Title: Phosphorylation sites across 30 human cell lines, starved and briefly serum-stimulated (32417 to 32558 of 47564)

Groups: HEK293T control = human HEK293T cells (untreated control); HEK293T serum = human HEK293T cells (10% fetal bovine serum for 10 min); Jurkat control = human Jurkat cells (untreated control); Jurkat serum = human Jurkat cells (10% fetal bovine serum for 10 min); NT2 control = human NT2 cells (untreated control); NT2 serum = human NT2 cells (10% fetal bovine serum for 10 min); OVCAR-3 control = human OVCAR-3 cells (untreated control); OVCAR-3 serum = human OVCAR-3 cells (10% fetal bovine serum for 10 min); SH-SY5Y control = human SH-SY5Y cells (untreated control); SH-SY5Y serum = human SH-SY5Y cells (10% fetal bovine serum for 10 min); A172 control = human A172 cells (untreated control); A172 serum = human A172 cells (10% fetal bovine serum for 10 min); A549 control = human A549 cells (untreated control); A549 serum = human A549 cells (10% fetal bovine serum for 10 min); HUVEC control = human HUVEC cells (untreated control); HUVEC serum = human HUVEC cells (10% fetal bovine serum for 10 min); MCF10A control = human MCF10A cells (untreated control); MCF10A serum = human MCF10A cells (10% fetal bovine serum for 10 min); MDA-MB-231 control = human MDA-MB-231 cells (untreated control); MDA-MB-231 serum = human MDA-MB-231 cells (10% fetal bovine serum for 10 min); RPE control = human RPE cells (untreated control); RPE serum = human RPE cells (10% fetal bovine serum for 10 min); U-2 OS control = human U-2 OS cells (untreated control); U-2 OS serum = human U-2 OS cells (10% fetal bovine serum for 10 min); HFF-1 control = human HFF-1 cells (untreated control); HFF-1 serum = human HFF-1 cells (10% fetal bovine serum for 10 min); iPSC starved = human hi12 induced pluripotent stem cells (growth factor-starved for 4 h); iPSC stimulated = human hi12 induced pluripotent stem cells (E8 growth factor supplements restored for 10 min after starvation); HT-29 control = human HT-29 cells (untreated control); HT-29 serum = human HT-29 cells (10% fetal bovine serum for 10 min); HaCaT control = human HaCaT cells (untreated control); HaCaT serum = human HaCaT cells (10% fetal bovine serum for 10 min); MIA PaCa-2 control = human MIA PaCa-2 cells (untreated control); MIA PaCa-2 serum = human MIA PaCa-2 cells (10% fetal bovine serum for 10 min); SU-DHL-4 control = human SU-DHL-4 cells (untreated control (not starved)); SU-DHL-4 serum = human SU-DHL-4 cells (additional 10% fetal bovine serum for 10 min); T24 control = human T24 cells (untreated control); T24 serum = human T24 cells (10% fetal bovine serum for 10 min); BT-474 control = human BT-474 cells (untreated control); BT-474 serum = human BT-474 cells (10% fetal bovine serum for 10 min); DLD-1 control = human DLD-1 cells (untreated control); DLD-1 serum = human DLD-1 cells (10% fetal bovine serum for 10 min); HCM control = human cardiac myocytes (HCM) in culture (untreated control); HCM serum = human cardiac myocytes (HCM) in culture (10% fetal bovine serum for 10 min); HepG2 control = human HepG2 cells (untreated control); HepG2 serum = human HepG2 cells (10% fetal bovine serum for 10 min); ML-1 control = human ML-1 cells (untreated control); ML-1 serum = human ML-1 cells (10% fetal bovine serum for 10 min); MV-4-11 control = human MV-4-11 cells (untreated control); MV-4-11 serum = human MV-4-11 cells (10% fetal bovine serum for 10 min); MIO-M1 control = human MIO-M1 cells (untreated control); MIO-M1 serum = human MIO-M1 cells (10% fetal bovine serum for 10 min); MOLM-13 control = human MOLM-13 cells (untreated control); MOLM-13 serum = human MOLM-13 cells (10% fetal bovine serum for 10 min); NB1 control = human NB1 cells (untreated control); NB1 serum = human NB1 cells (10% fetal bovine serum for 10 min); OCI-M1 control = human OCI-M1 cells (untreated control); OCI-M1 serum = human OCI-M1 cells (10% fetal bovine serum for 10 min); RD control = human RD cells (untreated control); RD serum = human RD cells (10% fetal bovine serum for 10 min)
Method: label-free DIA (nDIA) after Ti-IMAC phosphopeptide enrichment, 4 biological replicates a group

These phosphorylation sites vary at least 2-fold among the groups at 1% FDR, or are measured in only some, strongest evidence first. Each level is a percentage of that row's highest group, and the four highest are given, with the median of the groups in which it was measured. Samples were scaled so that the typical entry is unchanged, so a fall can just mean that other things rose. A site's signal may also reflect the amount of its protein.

KLF11 S503 Krueppel-like factor 11 [O14901]	U-2 OS control (100), NB1 serum (91), NB1 control (78), NT2 serum (55), median of 14 (30)
PROB1 S218 Proline-rich basic protein 1 [E7EW31]	RD control (100), RD serum (92), iPSC starved (1), iPSC stimulated (<1)
AHNAK2 S1341 Protein AHNAK2 [Q8IVF2]	A172 serum (100), A172 control (82), MDA-MB-231 serum (3), MDA-MB-231 control (<1)
JCAD S237 Junctional cadherin 5-associated protein [Q9P266]	ML-1 control (100), ML-1 serum (95), HUVEC control (92), MIO-M1 serum (66), median of 10 (57)
AHNAK Y964 Neuroblast differentiation-associated protein AHNAK [Q09666]	MCF10A serum (100), HaCaT serum (50), HaCaT control (36), MCF10A control (30), median of 8 (16)
NIT1 S272 Deaminated glutathione amidase [Q86X76]	MIO-M1 serum (100), DLD-1 control (65), OVCAR-3 control (55), iPSC stimulated (53), median of 14 (25)
NEBL T813 Nebulette [O76041]	ML-1 serum (100), ML-1 control (27), DLD-1 serum (5), BT-474 serum (2), median of 6 (2)
COL19A1 S81 Collagen alpha-1(XIX) chain [Q14993]	MCF10A control (100), MCF10A serum (59), NB1 serum (56), MIA PaCa-2 serum (28), median of 10 (21)
BNC1 S429 Zinc finger protein basonuclin-1 [Q01954]	T24 control (100), HaCaT serum (99), T24 serum (76), MCF10A serum (16), median of 6 (16)
KIF4A T799 Chromosome-associated kinesin KIF4A [O95239]	T24 serum (100), HaCaT serum (18), OVCAR-3 serum (18), BT-474 serum (12), median of 16 (4)
SAV1 S90 Protein salvador homolog 1 [Q9H4B6]	HFF-1 serum (100), ML-1 serum (89), OVCAR-3 control (88), OVCAR-3 serum (87), median of 10 (23)
RAF1 S259 RAF proto-oncogene serine/threonine-protein kinase [P04049]	HFF-1 control (100), HFF-1 serum (72), RPE serum (63), NB1 serum (56), median of 60 (30)
PTPRF S1294 Receptor-type tyrosine-protein phosphatase F [P10586]	MIA PaCa-2 serum (100), MIA PaCa-2 control (86), T24 control (29), A172 serum (19), median of 14 (9)
ZC3H3 S552 Zinc finger CCCH domain-containing protein 3 [Q8IXZ2]	OCI-M1 serum (100), MOLM-13 control (77), HEK293T control (59), HEK293T serum (52), median of 36 (34)
ACTB T202 Actin, cytoplasmic 1 [P60709]	SU-DHL-4 serum (100), SU-DHL-4 control (<1)
CENPK T85 Centromere protein K [Q9BS16]	HT-29 control (100), HT-29 serum (<1)
SUZ12 Y52 Polycomb protein SUZ12 [Q15022]	Jurkat control (100), Jurkat serum (83), SU-DHL-4 control (62), MV-4-11 control (60), median of 18 (24)
LARP4B S727 La-related protein 4B [Q92615]	SU-DHL-4 serum (100), SU-DHL-4 control (91), OVCAR-3 control (8), OVCAR-3 serum (4)
CDK12 S1083 Cyclin-dependent kinase 12 [Q9NYV4]	BT-474 serum (100), BT-474 control (94), HT-29 serum (88), HepG2 control (85), median of 60 (55)
SH3RF2 T653 E3 ubiquitin-protein ligase SH3RF2 [Q8TEC5]	U-2 OS serum (100), A549 control (94), A549 serum (85), U-2 OS control (74), median of 10 (34)
PSMD6 S166 26S proteasome non-ATPase regulatory subunit 6 [Q15008]	MCF10A serum (100), DLD-1 control (58), HEK293T serum (50), OCI-M1 control (50), median of 18 (34)
UBE4B S149 Ubiquitin conjugation factor E4 B [O95155]	SU-DHL-4 control (100), SU-DHL-4 serum (<1)
DOCK10 S25 Dedicator of cytokinesis protein 10 [Q96BY6]	HFF-1 control (100), RD serum (97), RD control (81), OVCAR-3 control (28), median of 8 (18)
PACSIN2 S336 Protein kinase C and casein kinase substrate in neurons protein 2 [Q9UNF0]	HepG2 control (100), T24 serum (85), T24 control (52), iPSC starved (29), median of 10 (9)
ARGLU1 S76 Arginine and glutamate-rich protein 1 [Q9NWB6]	NT2 control (100), NT2 serum (81), SH-SY5Y control (61), Jurkat serum (57), median of 8 (39)
SF3B1 T358 Splicing factor 3B subunit 1 [O75533]	RD serum (100), RD control (87), HCM control (62), MIO-M1 serum (47), median of 12 (28)
KPNA2 T3 Importin subunit alpha-1 [P52292]	OVCAR-3 control (100), HEK293T control (46), OVCAR-3 serum (44), T24 serum (29), median of 8 (22)
EFR3B S214 Protein EFR3 homolog B [Q9Y2G0]	ML-1 serum (100), NT2 serum (80), NT2 control (7), ML-1 control (<1)
ANKHD1 T1553 Ankyrin repeat and KH domain-containing protein 1 [Q8IWZ3]	OCI-M1 control (100), MOLM-13 control (50), MOLM-13 serum (37), DLD-1 control (32), median of 20 (8)
ELFN1 S706 Protein ELFN1 [P0C7U0]	U-2 OS serum (100), U-2 OS control (65), HFF-1 serum (12), MIA PaCa-2 control (11), median of 10 (7)
HIVEP2 S807 Transcription factor HIVEP2 [P31629]	RD serum (100), RD control (69), Jurkat serum (1), Jurkat control (<1)
RAD54L2 Y1426 Helicase ARIP4 [Q9Y4B4]	HEK293T control (100), HEK293T serum (92), MDA-MB-231 serum (34), MDA-MB-231 control (27), median of 8 (9)
AHNAK2 S4146 Protein AHNAK2 [Q8IVF2]	A172 serum (100), A172 control (82), MDA-MB-231 serum (3), MDA-MB-231 control (<1)
ZNF746 S613 Zinc finger protein 746 [Q6NUN9]	HEK293T control (100), HEK293T serum (72), iPSC starved (60), MOLM-13 control (46), median of 36 (19)
HSPA1A T636 Heat shock 70 kDa protein 1A [P0DMV8]	HEK293T control (100), HaCaT serum (77), HT-29 control (75), HaCaT control (68), median of 6 (68)
PDZD2 S841 PDZ domain-containing protein 2 [O15018]	MCF10A serum (100), MCF10A control (98), BT-474 serum (87), NB1 serum (78), median of 8 (69)
ABCA1 S1145 Phospholipid-transporting ATPase ABCA1 [O95477]	HepG2 serum (100), HepG2 control (67), SU-DHL-4 control (7), SU-DHL-4 serum (3)
MADD S818 MAP kinase-activating death domain protein [Q8WXG6]	HaCaT serum (100), HaCaT control (18), Jurkat control (13), Jurkat serum (4), median of 6 (4)
TACC2 S962 Transforming acidic coiled-coil-containing protein 2 [O95359]	OVCAR-3 control (100), OVCAR-3 serum (52), DLD-1 control (45), HepG2 control (41), median of 12 (16)
TRA2B S148 Transformer-2 protein homolog beta [P62995]	Jurkat serum (100), NT2 serum (82), NT2 control (71), iPSC stimulated (71), median of 24 (39)
TBC1D30 S610 TBC1 domain family member 30 [Q9Y2I9]	BT-474 serum (100), BT-474 control (84), HT-29 control (27), HT-29 serum (17), median of 8 (5)
CLDN6 S208 Claudin-6 [P56747]	NT2 serum (100), NT2 control (93), iPSC stimulated (89), iPSC starved (82), median of 6 (82)
DOK1 S33 Docking protein 1 [Q99704]	HCM serum (100), RD serum (93), MDA-MB-231 serum (86), OCI-M1 serum (65), median of 30 (28)
KIF24 S595 Kinesin-like protein KIF24 [Q5T7B8]	OVCAR-3 control (100), OVCAR-3 serum (70), T24 control (34), T24 serum (23), median of 8 (9)
HPF1 S337 Histone PARylation factor 1 [Q9NWY4]	Jurkat serum (100), OCI-M1 control (53), OCI-M1 serum (52), SH-SY5Y serum (45), median of 26 (25)
RWDD1 T144 RWD domain-containing protein 1 [Q9H446]	HepG2 serum (100), RD control (83), HCM serum (78), RD serum (75), median of 18 (13)
PTPN13 T452 Tyrosine-protein phosphatase non-receptor type 13 [Q12923]	NT2 control (100), iPSC starved (84), HEK293T control (39), HEK293T serum (33), median of 8 (21)
PDCD11 S36 Protein RRP5 homolog [Q14690]	OCI-M1 serum (100), OCI-M1 control (94), HEK293T serum (52), iPSC stimulated (50), median of 28 (22)
MVD S222 Diphosphomevalonate decarboxylase [P53602]	Jurkat control (100), Jurkat serum (81), OCI-M1 control (13), OCI-M1 serum (9), median of 6 (9)
RIPOR1 S64 Rho family-interacting cell polarization regulator 1 [Q6ZS17]	HFF-1 serum (100), HUVEC serum (66), HFF-1 control (65), T24 control (23), median of 8 (22)
VILL S773 Villin-like protein [O15195]	DLD-1 control (100), DLD-1 serum (55), MOLM-13 control (5), MOLM-13 serum (4), median of 6 (4)
EDC4 Y40 Enhancer of mRNA-decapping protein 4 [Q6P2E9]	NB1 serum (100), NB1 control (90), HepG2 serum (61), HUVEC control (53), median of 28 (27)
AKAP8L S117 A-kinase anchor protein 8-like [Q9ULX6]	OCI-M1 serum (100), OCI-M1 control (68), SU-DHL-4 serum (22), Jurkat serum (21), median of 8 (13)
U2SURP S244 U2 snRNP-associated SURP motif-containing protein [O15042]	T24 control (100), HaCaT serum (96), SU-DHL-4 serum (93), HaCaT control (85), median of 16 (20)
ALPK3 S1188 Alpha-protein kinase 3 [Q96L96]	RD control (100), RD serum (89), HT-29 serum (66), HT-29 control (57), median of 8 (21)
ISCA2 S29 Iron-sulfur cluster assembly 2 homolog, mitochondrial [Q86U28]	ML-1 control (100), HCM control (99), MDA-MB-231 control (86), T24 control (44), median of 8 (4)
CENPQ S138 Centromere protein Q [Q7L2Z9]	U-2 OS serum (100), BT-474 control (60), BT-474 serum (49), DLD-1 serum (34), median of 12 (27)
FAAP100 T678 Fanconi anemia core complex-associated protein 100 [Q0VG06]	MV-4-11 control (100), SH-SY5Y control (87), OCI-M1 control (74), SH-SY5Y serum (73), median of 16 (40)
SYTL2 S390 Synaptotagmin-like protein 2 [Q9HCH5]	MCF10A serum (100), MCF10A control (93), MIO-M1 serum (42), MIA PaCa-2 serum (20), median of 12 (14)
AKAP12 T301 A-kinase anchor protein 12 [Q02952]	HCM control (100), HCM serum (85), NB1 control (7), NB1 serum (1)
RPS13 S48 Small ribosomal subunit protein uS15 [P62277]	MOLM-13 serum (100), MOLM-13 control (95), MV-4-11 serum (86), MV-4-11 control (78), median of 10 (70)
JMJD6 S38 Bifunctional arginine demethylase and lysyl-hydroxylase JMJD6 [Q6NYC1]	A549 control (100), A549 serum (58), U-2 OS serum (56), U-2 OS control (46), median of 18 (26)
UBAP2 S277 Ubiquitin-associated protein 2 [Q5T6F2]	iPSC stimulated (100), OVCAR-3 serum (91), HUVEC serum (64), DLD-1 serum (48), median of 22 (25)
DDI2 S150 Protein DDI1 homolog 2 [Q5TDH0]	OVCAR-3 serum (100), OVCAR-3 control (92), OCI-M1 control (86), OCI-M1 serum (56), median of 22 (14)
REPS2 S563 RalBP1-associated Eps domain-containing protein 2 [Q8NFH8]	HUVEC control (100), HUVEC serum (69), HT-29 control (30), HT-29 serum (27), median of 10 (10)
ZC3HAV1 T298 Zinc finger CCCH-type antiviral protein 1 [Q7Z2W4]	HFF-1 control (100), HFF-1 serum (95), MIO-M1 serum (94), HCM serum (82), median of 16 (39)
SH3KBP1 S156 SH3 domain-containing kinase-binding protein 1 [Q96B97]	MV-4-11 serum (100), SU-DHL-4 serum (71), MV-4-11 control (50), MOLM-13 serum (37), median of 14 (19)
MAP2K3 S28 Dual specificity mitogen-activated protein kinase kinase 3 [P46734]	MIO-M1 serum (100), HCM control (89), HCM serum (48), HepG2 serum (27), median of 12 (15)
COL1A1 S1393 Collagen alpha-1(I) chain [P02452]	HFF-1 control (100), HFF-1 serum (84), HCM serum (4), HCM control (3)
SPTY2D1 S321 Protein SPT2 homolog [Q68D10]	MOLM-13 control (100), iPSC starved (79), MOLM-13 serum (77), Jurkat control (70), median of 18 (40)
CSNK2A3 S51 Casein kinase II subunit alpha 3 [Q8NEV1]	MCF10A control (100), MCF10A serum (100), ML-1 control (88), DLD-1 control (51), median of 28 (23)
GPRIN1 T97 G protein-regulated inducer of neurite outgrowth 1 [Q7Z2K8]	OVCAR-3 control (100), HCM control (62), HCM serum (36), RPE serum (7), median of 8 (4)
POM121C S355 Nuclear envelope pore membrane protein POM 121C [A8CG34]	T24 serum (100), U-2 OS serum (67), DLD-1 serum (53), MOLM-13 control (44), median of 24 (17)
SLC18B1 S438 MFS-type transporter SLC18B1 [Q6NT16]	HEK293T control (100), HT-29 serum (98), Jurkat control (94), MCF10A control (53), median of 14 (33)
BEGAIN S553 Brain-enriched guanylate kinase-associated protein [Q9BUH8]	NB1 control (100), NB1 serum (96), OCI-M1 serum (45), OCI-M1 control (37), median of 10 (19)
SIPA1L1 S1588 Signal-induced proliferation-associated 1-like protein 1 [O43166]	OVCAR-3 serum (100), U-2 OS serum (77), OVCAR-3 control (62), U-2 OS control (44), median of 14 (15)
BMP2K S1041 BMP-2-inducible protein kinase [Q9NSY1]	DLD-1 control (100), BT-474 control (57), BT-474 serum (18), DLD-1 serum (2)
KAT8 T45 Histone acetyltransferase KAT8 [Q9H7Z6]	MOLM-13 control (100), MOLM-13 serum (84), Jurkat serum (48), Jurkat control (22), median of 8 (17)
CDK11B S713 Cyclin-dependent kinase 11B [P21127]	HepG2 control (100), MIA PaCa-2 serum (82), MIA PaCa-2 control (66), SU-DHL-4 serum (59), median of 16 (15)
SNX29 S445 Sorting nexin-29 [Q8TEQ0]	ML-1 control (100), ML-1 serum (<1)
ZNF704 S102 Zinc finger protein 704 [Q6ZNC4]	HaCaT serum (100), HaCaT control (72), BT-474 serum (42), SH-SY5Y control (36), median of 10 (22)
TNS3 S972 Tensin-3 [Q68CZ2]	A549 serum (100), A549 control (37), MCF10A control (35), HFF-1 serum (31), median of 20 (13)
MELK T415 Maternal embryonic leucine zipper kinase [Q14680]	T24 control (100), OVCAR-3 control (81), OVCAR-3 serum (75), T24 serum (58), median of 20 (22)
RIN3 S503 Ras and Rab interactor 3 [Q8TB24]	MV-4-11 control (100), MV-4-11 serum (75), MDA-MB-231 control (36), RD serum (23), median of 12 (13)
SCAF1 S30 Splicing factor, arginine/serine-rich 19 [Q9H7N4]	BT-474 serum (100), BT-474 control (94), OCI-M1 serum (3), OCI-M1 control (<1)
NR3C2 S703 Mineralocorticoid receptor [P08235]	HUVEC control (100), HUVEC serum (71), ML-1 serum (40), ML-1 control (28), median of 6 (28)
ARHGAP12 T174 Rho GTPase-activating protein 12 [Q8IWW6]	HEK293T serum (100), HEK293T control (2)
FLNB S2036 Filamin-B [O75369]	HUVEC serum (100), HUVEC control (82), MDA-MB-231 serum (3), MDA-MB-231 control (1)
ADD2 S532 Beta-adducin [P35612]	NT2 control (100), SU-DHL-4 serum (21), MV-4-11 serum (20), MV-4-11 control (18), median of 14 (14)
AP2S1 S140 AP-2 complex subunit sigma [P53680]	MOLM-13 control (100), OCI-M1 serum (96), MCF10A serum (96), MOLM-13 serum (94), median of 20 (60)
NES S1590 Nestin [P48681]	HCM serum (100), HFF-1 serum (71), MIO-M1 serum (62), RD serum (51), median of 24 (22)
BRCA2 S3239 Breast cancer type 2 susceptibility protein [P51587]	MDA-MB-231 serum (100), SU-DHL-4 serum (34), SU-DHL-4 control (33), MOLM-13 control (29), median of 16 (9)
NCKAP5L S1295 Nck-associated protein 5-like [Q9HCH0]	OVCAR-3 serum (100), T24 serum (65), OVCAR-3 control (37), HaCaT serum (37), median of 10 (7)
DACH1 S497 Dachshund homolog 1 [Q9UI36]	MOLM-13 control (100), MOLM-13 serum (98), SH-SY5Y serum (13), SH-SY5Y control (8), median of 8 (6)
ENO1 S14 Alpha-enolase [P06733]	MV-4-11 serum (100), MV-4-11 control (96), MOLM-13 serum (66), DLD-1 control (47), median of 30 (16)
PHF20 S415 PHD finger protein 20 [Q9BVI0]	HepG2 serum (100), NT2 serum (88), MIA PaCa-2 control (59), MOLM-13 serum (47), median of 20 (26)
ATM S2242 Serine-protein kinase ATM [Q13315]	SU-DHL-4 serum (100), SU-DHL-4 control (52), T24 serum (41), T24 control (36), median of 6 (36)
KIZ S276 Centrosomal protein kizuna [Q2M2Z5]	HEK293T control (100), OCI-M1 control (98), MOLM-13 control (97), MOLM-13 serum (93), median of 38 (42)
NAV2 Y1202 Neuron navigator 2 [Q8IVL1]	MCF10A serum (100), HepG2 control (40), MCF10A control (30), RD serum (29), median of 14 (10)
CRYBG1 S1512 Beta/gamma crystallin domain-containing protein 1 [Q9Y4K1]	MCF10A serum (100), MCF10A control (98), MOLM-13 serum (46), HaCaT serum (33), median of 12 (16)
RAI1 Y108 Retinoic acid-induced protein 1 [Q7Z5J4]	MDA-MB-231 serum (100), MDA-MB-231 control (75), A172 serum (19), MIO-M1 control (11), median of 10 (9)
MED23 S1352 Mediator of RNA polymerase II transcription subunit 23 [Q9ULK4]	HT-29 control (100), HT-29 serum (<1)
ANK1 T1380 Ankyrin-1 [P16157]	OCI-M1 serum (100), OCI-M1 control (85), NT2 control (3), NT2 serum (2)
VRTN S396 Vertnin [Q9H8Y1]	iPSC stimulated (100), iPSC starved (48), NT2 serum (10), NT2 control (<1)
PLCH1 S1517 1-phosphatidylinositol 4,5-bisphosphate phosphodiesterase eta-1 [Q4KWH8]	NT2 control (100), NT2 serum (48), HEK293T control (28), iPSC stimulated (15), median of 12 (12)
ECHDC1 S54 Ethylmalonyl-CoA decarboxylase [Q9NTX5]	HT-29 control (100), HT-29 serum (88), MCF10A control (50), HepG2 control (42), median of 20 (14)
WASHC4 S1162 WASH complex subunit 4 [Q2M389]	ML-1 serum (100), HUVEC serum (93), HCM control (89), Jurkat serum (85), median of 46 (28)
MSL1 T402 Male-specific lethal 1 homolog [Q68DK7]	NT2 control (100), iPSC stimulated (94), HEK293T control (91), Jurkat control (77), median of 34 (31)
INPP4B S496 Inositol polyphosphate 4-phosphatase type II [O15327]	BT-474 serum (100), BT-474 control (89), A172 serum (46), A172 control (45), median of 12 (15)
RELCH S93 RAB11-binding protein RELCH [Q9P260]	MCF10A serum (100), MCF10A control (99), MDA-MB-231 control (66), MDA-MB-231 serum (49), median of 26 (20)
IFI16 T434 Gamma-interferon-inducible protein 16 [Q16666]	HaCaT serum (100), HFF-1 serum (40), HUVEC control (7), HUVEC serum (2), median of 6 (2)
PHKA1 S972 Phosphorylase b kinase regulatory subunit alpha, skeletal muscle isoform [P46020]	ML-1 serum (100), ML-1 control (85), MDA-MB-231 control (83), HaCaT control (78), median of 36 (40)
SHMT2 S266 Serine hydroxymethyltransferase, mitochondrial [P34897]	HEK293T control (100), A549 serum (99), A172 control (98), OVCAR-3 control (91), median of 30 (56)
CASZ1 T900 Zinc finger protein castor homolog 1 [Q86V15]	BT-474 serum (100), BT-474 control (98), HaCaT serum (36), HaCaT control (30), median of 6 (30)
RPTOR Y916 Regulatory-associated protein of mTOR [Q8N122]	OCI-M1 control (100), OCI-M1 serum (78), SH-SY5Y control (64), HaCaT control (54), median of 28 (24)
PFKFB4 S176 6-phosphofructo-2-kinase/fructose-2,6-bisphosphatase 4 [Q16877]	OCI-M1 serum (100), HepG2 serum (84), HepG2 control (70), OCI-M1 control (70), median of 12 (21)
HIVEP2 Y344 Transcription factor HIVEP2 [P31629]	HCM control (100), RD control (90), RD serum (50), HCM serum (18), median of 10 (5)
C6orf132 T453 Uncharacterized protein C6orf132 [Q5T0Z8]	HFF-1 serum (100), HFF-1 control (21), DLD-1 serum (8), T24 control (6), median of 8 (6)
VCL S664 Vinculin [P18206]	RPE serum (100), A172 control (58), HCM control (52), MIO-M1 control (49), median of 14 (37)
KANK2 T168 KN motif and ankyrin repeat domain-containing protein 2 [Q63ZY3]	HCM serum (100), HCM control (69), MIO-M1 serum (49), HFF-1 control (43), median of 10 (27)
SRP14 S25 Signal recognition particle 14 kDa protein [P37108]	SU-DHL-4 control (100), SU-DHL-4 serum (44), DLD-1 control (40), HEK293T serum (26), median of 12 (10)
MBOAT7 S459 Membrane-bound acylglycerophosphatidylinositol O-acyltransferase MBOAT7 [Q96N66]	HCM serum (100), MDA-MB-231 serum (98), MOLM-13 control (80), HUVEC control (78), median of 12 (46)
AHNAK S3240 Neuroblast differentiation-associated protein AHNAK [Q09666]	HFF-1 control (100), HFF-1 serum (47), MDA-MB-231 serum (23), MDA-MB-231 control (21), median of 12 (15)
MARCHF7 S129 E3 ubiquitin-protein ligase MARCHF7 [Q9H992]	HCM control (100), HCM serum (65), BT-474 control (51), iPSC stimulated (36), median of 18 (16)
GAB3 S344 GRB2-associated-binding protein 3 [Q8WWW8]	MV-4-11 control (100), MV-4-11 serum (98), MOLM-13 serum (53), MOLM-13 control (45), median of 14 (41)
RAD1 T5 Cell cycle checkpoint protein RAD1 [O60671]	U-2 OS serum (100), U-2 OS control (72), RD serum (32), RD control (13), median of 6 (13)
PDGFRA S984 Platelet-derived growth factor receptor alpha [P16234]	HCM serum (100), HCM control (61), HFF-1 serum (21), HFF-1 control (6), median of 6 (6)
COPS7A S232 COP9 signalosome complex subunit 7a [Q9UBW8]	HFF-1 control (100), MOLM-13 control (72), HFF-1 serum (67), T24 serum (55), median of 26 (21)
JPT1 S92 Jupiter microtubule associated homolog 1 [Q9UK76]	Jurkat control (100), Jurkat serum (88), SH-SY5Y control (30), DLD-1 control (16), median of 6 (16)
NDEL1 S194 Nuclear distribution protein nudE-like 1 [Q9GZM8]	OVCAR-3 control (100), Jurkat control (78), HEK293T control (34), OVCAR-3 serum (2), median of 6 (2)
POC5 S73 Centrosomal protein POC5 [Q8NA72]	BT-474 serum (100), ML-1 control (74), RPE serum (65), RPE control (57), median of 12 (38)
PARD3 T1176 Partitioning defective 3 homolog [Q8TEW0]	MDA-MB-231 serum (100), ML-1 control (99), ML-1 serum (94), RPE serum (62), median of 14 (36)
CASC3 T440 Protein CASC3 [O15234]	Jurkat serum (100), Jurkat control (88), U-2 OS control (33), HaCaT control (30), median of 12 (14)
SDHA T396 Succinate dehydrogenase [ubiquinone] flavoprotein subunit, mitochondrial [P31040]	BT-474 control (100), HaCaT serum (91), BT-474 serum (69), MIA PaCa-2 serum (52), median of 10 (16)
KAT6A S1136 Histone acetyltransferase KAT6A [Q92794]	SU-DHL-4 control (100), SU-DHL-4 serum (78), OCI-M1 control (48), OCI-M1 serum (38), median of 10 (7)
TEX2 S166 Testis-expressed protein 2 [Q8IWB9]	Jurkat control (100), OVCAR-3 control (57), HEK293T control (55), SH-SY5Y control (52), median of 10 (3)
RASEF S719 Ras and EF-hand domain-containing protein [Q8IZ41]	A549 serum (100), A549 control (72), DLD-1 serum (27), HT-29 control (15), median of 14 (12)
MIA3 S1670 Transport and Golgi organization protein 1 homolog [Q5JRA6]	MV-4-11 serum (100), MCF10A control (74), MOLM-13 serum (60), HUVEC control (42), median of 10 (28)
RAD18 S483 E3 ubiquitin-protein ligase RAD18 [Q9NS91]	SH-SY5Y control (100), HEK293T control (99), OVCAR-3 serum (93), T24 serum (83), median of 16 (30)
GOLGA4 S92 Golgin subfamily A member 4 [Q13439]	T24 serum (100), HEK293T control (86), SH-SY5Y control (81), OVCAR-3 control (75), median of 14 (28)
GLI2 S236 Zinc finger protein GLI2 [P10070]	U-2 OS control (100), A172 control (94), A172 serum (73), HCM control (71), median of 10 (41)
BAG6 S973 Large proline-rich protein BAG6 [P46379]	A172 serum (100), A172 control (91), SH-SY5Y serum (89), HaCaT control (84), median of 60 (57)